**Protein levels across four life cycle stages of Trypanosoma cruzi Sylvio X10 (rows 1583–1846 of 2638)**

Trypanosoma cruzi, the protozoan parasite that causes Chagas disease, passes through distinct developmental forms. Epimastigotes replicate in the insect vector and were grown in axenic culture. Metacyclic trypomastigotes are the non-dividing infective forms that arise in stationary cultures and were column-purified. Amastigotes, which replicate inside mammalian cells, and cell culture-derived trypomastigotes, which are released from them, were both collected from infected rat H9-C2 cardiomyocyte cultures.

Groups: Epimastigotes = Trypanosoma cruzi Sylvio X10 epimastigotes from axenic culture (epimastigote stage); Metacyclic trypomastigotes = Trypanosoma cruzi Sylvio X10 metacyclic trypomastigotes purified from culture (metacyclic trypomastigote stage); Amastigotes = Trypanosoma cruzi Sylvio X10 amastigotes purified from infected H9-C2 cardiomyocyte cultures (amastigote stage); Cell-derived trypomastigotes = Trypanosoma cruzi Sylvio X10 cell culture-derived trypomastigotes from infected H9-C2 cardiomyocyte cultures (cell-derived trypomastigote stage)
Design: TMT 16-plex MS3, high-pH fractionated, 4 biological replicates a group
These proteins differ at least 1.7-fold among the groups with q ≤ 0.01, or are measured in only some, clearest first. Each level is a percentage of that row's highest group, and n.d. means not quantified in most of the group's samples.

| Gene | Protein name | Epimastigotes | Metacyclic trypomastigotes | Amastigotes | Cell-derived trypomastigotes |
| --- | --- | --- | --- | --- | --- |
| C4B63_4g473 | CYTH domain-containing protein | 100 | 51 | 37 | 45 |
| C4B63_4g3069c | Cytochrome c oxidase assembly protein COX19 | 100 | 52 | 28 | 28 |
| Tc00.1047053509215.10 | DNA polymerase | 100 | 49 | 38 | 74 |
| TCDM_08179 | Acetylornithine deacetylase | 62 | 50 | 100 | 42 |
| C4B63_25g254 | Uncharacterized protein | 67 | 41 | 100 | 38 |
| C3747_481g9 | Putative retrotransposon hot spot (RHS) protein | 34 | 49 | 100 | 52 |
| C4B63_2g92 | Uncharacterized protein | 46 | 65 | 100 | 49 |
| C4B63_45g1143c | Succinate dehydrogenase assembly factor 4, mitochondrial | 75 | 34 | 85 | 100 |
| C4B63_4g116 | Histone chaperone RTT106/FACT complex subunit SPT16-like middle domain-containing protein | 45 | 49 | 100 | 69 |
| C4B63_47g87 | Uncharacterized protein | 70 | 53 | 100 | 40 |
| C4B63_9g521 | Uncharacterized protein | 100 | 60 | 63 | 42 |
| TCDM_02151 | Chaperonin HSP60/CNP60 | 100 | 67 | 41 | 43 |
| TCDM_00969 | Vesicle-fusing ATPase | 47 | 65 | 100 | 84 |
| TCDM_03843 | Cyclophilin | 32 | 100 | 25 | 69 |
| C4B63_48g166 | Uncharacterized protein | 26 | 100 | 29 | 70 |
| C3747_329g18 | Putative DIS3-like exonuclease | 100 | 70 | 38 | 70 |
| C4B63_7g318 | Peroxisomal ATPase PEX1 | 50 | 43 | 93 | 100 |
| C4B63_23g208 | Putative RNA polymerase-associated protein CTR9 | 43 | 68 | 100 | 78 |
| Tc00.1047053508173.100 | Monooxygenase, putative | 33 | 97 | 100 | 98 |
| C4B63_42g100 | Putative calcium-binding protein | 26 | 100 | 32 | 92 |
| C3747_2g481 | Uncharacterized protein | 58 | 41 | 84 | 100 |
| TCDM_11671 | Uncharacterized protein | 34 | 100 | 27 | 77 |
| TCDM_03072 | Uncharacterized protein | 87 | 100 | 86 | 40 |
| C3747_261g20 | Uncharacterized protein | 51 | 100 | 41 | 98 |
| C4B63_137g10 | Coatomer subunit gamma | 45 | 54 | 94 | 100 |
| C4B63_7g396 | Uncharacterized protein | 57 | 100 | 66 | 39 |
| C4B63_11g488 | Putative rac serine-threonine kinase | 67 | 92 | 100 | 48 |
| C4B63_14g218 | Pentacotripeptide-repeat region of PRORP domain-containing protein | 100 | 38 | 57 | 49 |
| C4B63_4g513 | Target of rapamycin complex subunit LST8 | 100 | 37 | 38 | 42 |
| C4B63_120g70 | Putative Peptide chain release factor 1, mitochondrial | 94 | 100 | 45 | 40 |
| TCDM_08397 | Uncharacterized protein | 64 | 100 | 40 | 41 |
| C4B63_13g263 | Mannosyltransferase | 63 | 38 | 100 | 83 |
| TCDM_01857 | Serine-threonine dehydratase | 32 | 75 | 32 | 100 |
| C4B63_43g168 | Uncharacterized protein | 100 | 86 | 53 | 34 |
| TCDM_02587 | Uncharacterized protein | 100 | 69 | 42 | 41 |
| TCDM_08680 | Trichohyalin-plectin-homology domain-containing protein | 39 | 100 | 24 | 60 |
| C4B63_86g2 | J domain-containing protein | 100 | 40 | 41 | 94 |
| TCDM_04758 | Short chain 3-hydroxyacyl-CoA dehydrogenase | 76 | 100 | 97 | 45 |
| C4B63_58g137 | Thioesterase domain-containing protein | 100 | 76 | 31 | 58 |
| ECC02_001571 | AB hydrolase-1 domain-containing protein | 100 | 73 | 34 | 30 |
| C3747_143g101 | Histone H4 | 28 | 41 | 100 | 54 |
| TCDM_02459 | IC97/Casc1 N-terminal domain-containing protein | 35 | 100 | 36 | 74 |
| C4B63_28g47 | Serine/threonine-protein phosphatase 4 regulatory subunit 4 | 40 | 77 | 100 | 92 |
| TCDM_14199 | U6 snRNA-associated Sm-like protein LSm5p | 29 | 52 | 100 | 61 |
| Tc00.1047053508461.380 | Calmodulin, putative | 36 | 62 | 51 | 100 |
| C4B63_37g401 | Putative retrotransposon hot spot protein (RHS,) | 62 | 100 | 74 | 37 |
| C3747_87g71 | Uncharacterized protein | 100 | 69 | 54 | 34 |
| C3747_10g482 | Uncharacterized protein | 27 | 38 | 100 | 63 |
| TCDM_05440 | Protein kinase | 69 | 45 | 100 | 54 |
| C4B63_3g1120 | ARMET C-terminal domain-containing protein | 31 | 40 | 92 | 100 |
| C3747_11g335 | J domain-containing protein | 47 | 100 | 50 | 38 |
| TCDM_08489 | Uncharacterized protein | 100 | 29 | 39 | 31 |
| C4B63_49g136 | glutathione-specific gamma-glutamylcyclotransferase | 58 | 33 | 87 | 100 |
| TCDM_02127 | Eukaryotic translation initiation factor 3 subunit 7-like protein | 100 | 59 | 44 | 80 |
| C3747_85g180 | Putative signal recognition particle | 100 | 68 | 37 | 71 |
| C4B63_46g27 | AAA+ ATPase domain-containing protein | 39 | 100 | 32 | 77 |
| TCDM_04779 | Chromatin binding protein | 46 | 100 | 31 | 79 |
| TCDM_06903 | Uncharacterized protein | 41 | 100 | 33 | 56 |
| C3747_1g1744c | c-Myc-binding protein | 33 | 100 | 28 | 88 |
| C3747_152g81 | Putative agmatinase | 97 | 100 | 48 | 50 |
| C4B63_2g335 | Uncharacterized protein | 34 | 100 | 36 | 59 |
| C4B63_85g68 | Putative heat shock protein 70 (Hsp70) | 52 | 40 | 78 | 100 |
| C3747_104g109 | MORN repeat-containing protein 1 | 53 | 49 | 100 | 44 |
| MOQ_007223 | Methylthioribose-1-phosphate isomerase | 100 | 44 | 34 | 76 |
| C4B63_118g20 | Putative retrotransposon hot spot (RHS) protein | 100 | 34 | 55 | 34 |
| TCDM_01765 | Uncharacterized protein | 81 | 40 | 100 | 70 |
| C4B63_243g12 | Vta1/callose synthase N-terminal domain-containing protein | 41 | 48 | 100 | 72 |
| C4B63_18g57 | Abnormal spindle-like microcephaly-associated protein ASH domain-containing protein | 42 | 100 | 36 | 75 |
| C4B63_57g123 | Uncharacterized protein | 100 | 48 | 46 | 87 |
| TCDM_06198 | Uncharacterized protein | 85 | 40 | 73 | 100 |
| TCDM_03536 | L-2-hydroxyglutarate dehydrogenase, mitochondrial | 93 | 100 | 94 | 40 |
| C3747_7g360 | Putative cdc2-related kinase 1 | 39 | 59 | 100 | 62 |
| TCDM_04685 | La RNA binding protein | 100 | 53 | 39 | 46 |
| C3747_103g77 | Putative Thioesterase superfamily | 41 | 79 | 100 | 87 |
| C4B63_235g11 | Transmembrane protein | 100 | 83 | 34 | 36 |
| C4B63_14g167 | C2 domain-containing protein | 32 | 100 | 30 | 79 |
| C4B63_19g275 | Putative 2-oxoglutarate dehydrogenase subunit | 50 | 100 | 87 | 50 |
| TCDM_07957 | U3 small nucleolar RNA-associated protein 6 | 81 | 36 | 44 | 100 |
| TCDM_14072 | Uncharacterized protein | 57 | 100 | 30 | 78 |
| C4B63_22g87 | Transcription elongation factor 1 homolog | 33 | 52 | 100 | 73 |
| TCDM_04102 | AAA+ ATPase domain-containing protein | 30 | 100 | 26 | 81 |
| MOQ_001322 | Probable eukaryotic initiation factor 4A | 47 | 66 | 100 | 93 |
| C4B63_93g66 | HTH OST-type domain-containing protein | 100 | 35 | 59 | 51 |
| C4B63_207g12 | Leucine-rich repeat protein (LRRP) | 38 | 100 | 34 | 55 |
| C4B63_38g75 | Uncharacterized protein | 36 | 100 | 75 | 67 |
| C4B63_40g98 | Uncharacterized protein | 100 | 63 | 36 | 33 |
| C4B63_14g68 | Paraflagellar rod component | 42 | 100 | 24 | 83 |
| TCDM_01225 | Dolichol-phosphate mannosyltransferase subunit 1 | 41 | 57 | 50 | 100 |
| C3747_6g225 | Uncharacterized protein | 100 | 82 | 52 | 45 |
| TCDM_01508 | DUF4139 domain-containing protein | 84 | 100 | 48 | 41 |
| TCDM_08472 | AMP-dependent synthetase/ligase domain-containing protein | 100 | 84 | 35 | 40 |
| TCDM_00189 | glycerol kinase | 63 | 100 | 98 | 41 |
| TCDM_06738 | Regulatory subunit of protein kinase a-like protein | 100 | 85 | 84 | 47 |
| Tc00.1047053508593.110 | Arginine N-methyltransferase, putative | 100 | 35 | 34 | 56 |
| C4B63_175g20 | Putative dynein heavy chain | 35 | 100 | 28 | 81 |
| C4B63_30g225 | t-SNARE coiled-coil homology domain-containing protein | 64 | 63 | 100 | 40 |
| C3747_90g160 | Uncharacterized protein | 89 | 100 | 48 | 38 |
| C4B63_63g145 | Putative retrotransposon hot spot (RHS) protein | 68 | 49 | 100 | 60 |
| TCDM_03439 | Uncharacterized protein | 29 | 100 | 39 | 76 |
| TCDM_07302 | Mitochondrial ATP-dependent zinc metallopeptidase | 100 | 80 | 46 | 52 |
| C4B63_25g240 | Putative Macro domain containing protein | 100 | 94 | 39 | 35 |
| C4B63_7g422 | Dihydropteridine reductase | 73 | 100 | 61 | 32 |
| TCDM_06281 | Uncharacterized protein | 25 | 100 | 55 | 77 |
| TCDM_05134 | UTP-monosaccharide-1-phosphate uridylyltransferase | 66 | 100 | 41 | 47 |
| C3747_40g123 | Paraflagellar rod protein | 100 | 53 | 59 | 34 |
| C4B63_32g213 | Uncharacterized protein | 40 | 67 | 100 | 97 |
| MOQ_009391 | Cysteine proteinase, putative | 97 | 36 | 100 | 41 |
| TCDM_05074 | Coatomer subunit epsilon | 41 | 51 | 100 | 78 |
| C3747_73g316c | Putative ribosomal protein L24 | 100 | 36 | 35 | 94 |
| TCDM_05994 | Eukaryotic translation initiation factor 3 subunit 8 | 100 | 61 | 43 | 86 |
| TCDM_07252 | Coatomer beta subunit | 75 | 42 | 78 | 100 |
| TCDM_07494 | Stress-induced protein sti1 | 65 | 40 | 100 | 70 |
| TCDM_06378 | Leucine-rich repeat protein | 47 | 56 | 100 | 47 |
| C4B63_42g224 | SUN domain-containing protein | 100 | 36 | 89 | 76 |
| C4B63_28g80 | Putative DnaJ chaperone protein | 100 | 40 | 45 | 64 |
| TCDM_04674 | Vacuolar protein sorting-associated protein 35 | 49 | 57 | 100 | 43 |
| TCDM_07866 | Cilia- and flagella-associated protein 157 | 100 | 36 | 85 | 48 |
| C4B63_13g297 | Putative Axonemal inner arm dynein light chain | 34 | 100 | 36 | 69 |
| C4B63_330g12 | Eukaryotic translation initiation factor 4E-4 | 100 | 54 | 42 | 68 |
| C4B63_31g107 | Uncharacterized protein | 43 | 94 | 100 | 85 |
| C4B63_207g1 | Clathrin light chain | 47 | 49 | 100 | 43 |
| TCDM_07270 | Leucine-rich repeat protein | 38 | 100 | 49 | 98 |
| P26643 | Large ribosomal subunit protein P1 | 100 | 43 | 42 | 82 |
| Tc00.1047053511517.60 | formate--tetrahydrofolate ligase | 77 | 60 | 37 | 100 |
| C4B63_4g354 | Putative synaptotagmin | 27 | 50 | 100 | 76 |
| C4B63_16g329 | MYCBP-associated protein | 53 | 100 | 32 | 68 |
| C4B63_34g313 | Putative casein kinase II, alpha chain | 100 | 43 | 44 | 48 |
| Tc00.1047053509353.60 | Calmodulin, putative | 90 | 100 | 33 | 81 |
| C4B63_18g838c | Putative 60S acidic ribosomal protein P2 beta (H6.4) | 92 | 48 | 45 | 100 |
| Tc00.1047053505931.40 | Histone H3, putative | 39 | 67 | 100 | 54 |
| C4B63_13g120 | Uncharacterized protein | 33 | 38 | 100 | 41 |
| C3747_33g216 | Uncharacterized protein | 100 | 38 | 42 | 30 |
| C3747_15g225 | Vacuolar import/degradation Vid27 C-terminal domain-containing protein | 36 | 100 | 55 | 51 |
| C3747_147g87 | Conserved oligomeric Golgi complex subunit 8 | 42 | 47 | 100 | 97 |
| C4B63_151g48 | Putative retrotransposon hot spot (RHS) protein | 100 | 41 | 49 | 73 |
| Tc00.1047053507165.30 | EF-hand domain-containing protein | 25 | 83 | 28 | 100 |
| C4B63_49g116 | Mitochondrial import receptor subunit | 73 | 83 | 100 | 42 |
| C4B63_122g17 | Non-specific serine/threonine protein kinase | 37 | 100 | 54 | 75 |
| TCDM_00896 | Enkurin domain-containing protein | 49 | 100 | 32 | 56 |
| C4B63_12g206 | START domain-containing protein | 100 | 42 | 53 | 38 |
| C4B63_18g240 | Uncharacterized protein | 100 | 87 | 56 | 39 |
| C4B63_101g37 | Microtubule-associated protein | 51 | 100 | 32 | 58 |
| C4B63_2g551 | Eukaryotic translation initiation factor 4E-1 | 100 | 49 | 97 | 93 |
| TCDM_01846 | Uncharacterized protein | 27 | 100 | 34 | 88 |
| C3747_63g149 | Putative phosphomannomutase-like protein | 40 | 100 | 79 | 90 |
| Tc00.1047053504149.90 | Uncharacterized protein | 57 | 100 | 26 | 79 |
| C4B63_42g200 | Putative bystin | 37 | 31 | 71 | 100 |
| C4B63_58g59 | CHAT domain-containing protein | 85 | 100 | 29 | 65 |
| C4B63_235g5 | Ubiquinone biosynthesis protein COQ4 homolog, mitochondrial | 100 | 49 | 36 | 38 |
| Tc00.1047053508567.49 | Uncharacterized protein | 100 | 45 | 39 | 36 |
| C4B63_45g211 | Putative acyl-CoA dehydrogenase, mitochondrial | 100 | 55 | 39 | 49 |
| TCDM_06824 | Carnitine O-palmitoyltransferase II | 43 | 100 | 74 | 56 |
| Tc00.1047053510285.80 | Basal body component | 46 | 100 | 32 | 69 |
| C4B63_38g320c | CHCH domain-containing protein | 71 | 81 | 100 | 30 |
| TCDM_06709 | C2 domain-containing protein | 49 | 85 | 100 | 76 |
| TCDM_04552 | Ribonucleoside-diphosphate reductase | 100 | 66 | 38 | 56 |
| C4B63_21g56 | Putative nucleoside phosphorylase | 100 | 85 | 68 | 42 |
| C4B63_25g317 | Putative threonine synthase | 100 | 56 | 41 | 56 |
| C4B63_212g24 | EF-hand domain-containing protein | 34 | 100 | 30 | 94 |
| TCDM_10373 | Chromosome partition protein Smc | 100 | 40 | 68 | 30 |
| C4B63_2g214 | Uncharacterized protein | 64 | 42 | 100 | 60 |
| TCDM_14196 | Transmembrane protein | 58 | 77 | 100 | 49 |
| Tc00.1047053506195.160 | DUF1935 domain-containing protein | 31 | 100 | 36 | 29 |
| C4B63_112g33 | Putative haloacid dehalogenase hydrolase | 78 | 57 | 40 | 100 |
| TCDM_03134 | EF-hand domain-containing protein | 37 | 100 | 39 | 65 |
| TCDM_11993 | Fatty acyl CoA synthetase | 50 | 100 | 50 | 44 |
| ECC02_009756 | Long-chain-fatty-acid-CoA ligase protein | 100 | 72 | 53 | 44 |
| C4B63_4g201 | TOG domain-containing protein | 100 | 58 | 48 | 87 |
| TCDM_01392 | Calpain-like cysteine peptidase | 36 | 100 | 46 | 66 |
| C3747_130g27 | Uncharacterized protein | 34 | 79 | 59 | 100 |
| C4B63_23g209 | Uncharacterized protein | 66 | 100 | 28 | 95 |
| Tc00.1047053510043.59 | Uncharacterized protein | 61 | 100 | 31 | 46 |
| Tc00.1047053508707.224 | Tubulin-specific chaperone A | 63 | 40 | 100 | 86 |
| C4B63_17g64 | PTBP1-like RNA recognition motif 2 domain-containing protein | 46 | 48 | 100 | 58 |
| C4B63_220g13 | Peptidyl-prolyl cis-trans isomerase | 100 | 34 | 31 | 67 |
| C3747_200g7 | Putative N-acetyltransferase complex ARD1 subunit | 100 | 52 | 45 | 62 |
| Tc00.1047053511281.59 | Signal recognition particle subunit SRP19 | 100 | 66 | 46 | 80 |
| C4B63_2g448 | Putative Unc104-like kinesin | 39 | 77 | 100 | 61 |
| C4B63_281g8 | Translation initiation factor eIF2B subunit delta | 100 | 63 | 38 | 49 |
| C4B63_10g116 | Flagellar Member 6 | 31 | 100 | 49 | 65 |
| MOQ_007661 | Phospholipid/glycerol acyltransferase domain-containing protein | 50 | 32 | 62 | 100 |
| TCDM_07607 | Nascent polypeptide-associated complex subunit beta | 100 | 62 | 36 | 79 |
| TCDM_13772 | Uncharacterized protein | 37 | 100 | 67 | 86 |
| TCDM_14394 | Tim10-like domain-containing protein | 100 | 46 | 54 | 37 |
| C4B63_19g114 | COP9 signalosome complex subunit 7 | 100 | 47 | 35 | 43 |
| TCDM_04067 | phosphopyruvate hydratase | 52 | 46 | 39 | 100 |
| TCDM_08559 | Smr domain-containing protein | 49 | 56 | 100 | 44 |
| C4B63_119g34 | Putative retrotransposon hot spot (RHS) protein | 100 | 45 | 43 | 35 |
| C3747_29g243 | Putative Alpha/beta hydrolase family | 100 | 45 | 57 | 43 |
| TCDM_00053 | Uncharacterized protein | 97 | 32 | 100 | 45 |
| TCDM_13869 | MIF4G domain-containing protein | 100 | 52 | 48 | 33 |
| C4B63_233g12 | Putative rRNA processing protein | 100 | 30 | 62 | 55 |
| TCDM_02809 | Ubiquitin-like domain-containing protein | 63 | 40 | 100 | 54 |
| TCDM_08492 | BRCT domain-containing protein | 63 | 42 | 79 | 100 |
| C4B63_10g453 | Putative ABC transporter | 100 | 38 | 42 | 77 |
| ECC02_008200 | Non-specific serine/threonine protein kinase | 85 | 38 | 65 | 100 |
| C4B63_145g31 | Aldose 1-epimerase | 100 | 83 | 37 | 36 |
| TCDM_03456 | Ubiquitin thioesterase OTU | 69 | 100 | 89 | 44 |
| TCDM_02480 | Dynein heavy chain | 44 | 100 | 28 | 83 |
| C4B63_18g305 | Putative ADP-ribosylation factor-like protein | 43 | 66 | 100 | 84 |
| C4B63_89g48 | Mitochondrial RNA binding complex 1 subunit | 59 | 41 | 82 | 100 |
| TCDM_01548 | Aminopeptidase | 41 | 67 | 50 | 100 |
| Tc00.1047053510325.40 | Acyltransferase, putative | 74 | 100 | 73 | 42 |
| TCDM_05909 | VWFA domain-containing protein | 48 | 100 | 36 | 65 |
| TCDM_08505 | Uncharacterized protein | 61 | 100 | 73 | 34 |
| C4B63_2g209 | Present in the outer mitochondrial membrane proteome 6 | 33 | 61 | 100 | 100 |
| C4B63_42g81 | Putative DREV methyltransferase | 90 | 100 | 36 | 52 |
| C4B63_51g174 | Flagellar radial spoke protein 4/6 | 31 | 100 | 30 | 79 |
| Tc00.1047053510359.270 | Mitochondrial RNA-binding protein 2, putative | 77 | 56 | 100 | 46 |
| C4B63_2g702 | Putative Gim5A protein | 74 | 62 | 41 | 100 |
| C3747_41g1242c | Prefoldin subunit | 100 | 47 | 40 | 44 |
| TCDM_06646 | RRM domain-containing protein | 100 | 48 | 97 | 75 |
| C4B63_145g28 | Putative NADP-dependent alcohol hydrogenase | 100 | 64 | 62 | 36 |
| TCDM_06910 | Uncharacterized protein | 41 | 100 | 84 | 87 |
| C4B63_24g215 | Putative methyltransferase domain containing protein | 68 | 100 | 56 | 42 |
| C3747_88g53 | Putative heat shock protein DNAJ | 66 | 41 | 100 | 78 |
| Tc00.1047053508153.760 | Uncharacterized protein | 49 | 94 | 100 | 50 |
| MOQ_006546 | Enkurin domain-containing protein | 30 | 100 | 31 | 67 |
| C4B63_9g490 | Putative aquaporin-like protein | 100 | 52 | 69 | 36 |
| C4B63_78g45 | EF-hand domain-containing protein | 42 | 72 | 100 | 69 |
| C3747_24g308 | Kinesin motor domain-containing protein | 37 | 82 | 46 | 100 |
| Tc00.1047053508741.140 | Probable imidazolonepropionase | 87 | 100 | 65 | 43 |
| C3747_2g629 | Uncharacterized protein | 100 | 42 | 44 | 42 |
| TCDM_05062 | mannose-6-phosphate isomerase | 52 | 64 | 41 | 100 |
| C4B63_32g236 | Transketolase | 76 | 100 | 59 | 43 |
| TCDM_09240 | Uncharacterized protein | 39 | 100 | 48 | 67 |
| C4B63_84g160c | Putative paraflagellar rod component | 32 | 100 | 41 | 81 |
| C4B63_6g220 | Putative glycosomal membrane protein | 54 | 57 | 48 | 100 |
| C4B63_9g517 | Putative methionyl-tRNA formyltransferase | 100 | 60 | 39 | 34 |
| C4B63_59g114 | Uncharacterized protein | 74 | 93 | 100 | 49 |
| C4B63_97g25 | EF-hand domain-containing protein | 34 | 100 | 63 | 77 |
| C3747_18g355 | Putative ABC transporter | 100 | 46 | 51 | 58 |
| C3747_133g40 | Tubulin beta chain | 44 | 100 | 89 | 82 |
| TCDM_04464 | RNA guanylyltransferase | 100 | 69 | 46 | 88 |
| Tc00.1047053510301.30 | Uncharacterized protein | 32 | 100 | 58 | 63 |
| C4B63_128g242c | Dynein light chain | 31 | 100 | 50 | 70 |
| Tc00.1047053506855.140 | Vesicule-associated membrane protein, putative | 42 | 69 | 100 | 36 |
| TCDM_10925 | Lebercilin domain-containing protein | 47 | 100 | 34 | 65 |
| TCDM_14134 | Anamorsin C-terminal domain-containing protein | 54 | 87 | 100 | 42 |
| C4B63_40g31 | Putative actin-like protein | 34 | 100 | 29 | 62 |
| ECC02_006502 | CCDC113/CCDC96 coiled-coil domain-containing protein | 67 | 100 | 35 | 75 |
| TCDM_01197 | Cytochrome-c oxidase | 46 | 100 | 74 | 54 |
| TCDM_02281 | Short-chain dehydrogenase | 71 | 54 | 43 | 100 |
| MOQ_002648 | Uracil phosphoribosyltransferase, putative | 31 | 100 | 53 | 34 |
| TCDM_04832 | Cilia- and flagella-associated protein 300 | 36 | 54 | 92 | 100 |
| ECC02_004732 | Cyclic nucleotide-binding domain-containing protein | 37 | 53 | 100 | 51 |
| P06660 | Heat shock-like 85 kDa protein | 81 | 36 | 100 | 98 |
| TCDM_07088 | Replication protein A subunit | 76 | 45 | 100 | 51 |
| Tc00.1047053507209.10 | Small nuclear ribonucleoprotein protein, putative | 42 | 64 | 100 | 49 |
| TCDM_01806 | Uncharacterized protein | 47 | 73 | 100 | 52 |
| C4B63_8g301 | Putative trifunctional enzyme alpha subunit, mitochondrial-like protein | 57 | 100 | 65 | 50 |
| TCDM_04218 | Choline dehydrogenase | 43 | 100 | 50 | 52 |
| C4B63_48g132 | Putative universal minicircle sequence binding protein | 100 | 41 | 70 | 70 |
| C3747_146g100 | cytochrome-b5 reductase | 100 | 94 | 51 | 46 |
| TCDM_04728 | Thioredoxin | 62 | 42 | 46 | 100 |
| TCDM_00414 | Cilia- and flagella-associated protein 58 central coiled coil domain-containing protein | 69 | 100 | 33 | 60 |
| Tc00.1047053504157.70 | GRIP domain-containing protein | 46 | 45 | 100 | 72 |
| Tc00.1047053507625.183 | Longin domain-containing protein | 41 | 41 | 100 | 53 |
| TCDM_07535 | Uncharacterized protein | 100 | 36 | 66 | 57 |
| TCDM_08011 | acireductone dioxygenase (Fe(2+)-requiring) | 98 | 100 | 47 | 42 |
| ECC02_006224 | Sialidase domain-containing protein | 29 | 47 | 81 | 100 |
| TCDM_08178 | Lysine--tRNA ligase | 45 | 53 | 79 | 100 |
| C4B63_47g83 | Putative nuclear cap binding complex subunit CBP110 | 100 | 50 | 45 | 30 |
| Tc00.1047053507517.50 | Uncharacterized protein | 88 | 36 | 100 | 50 |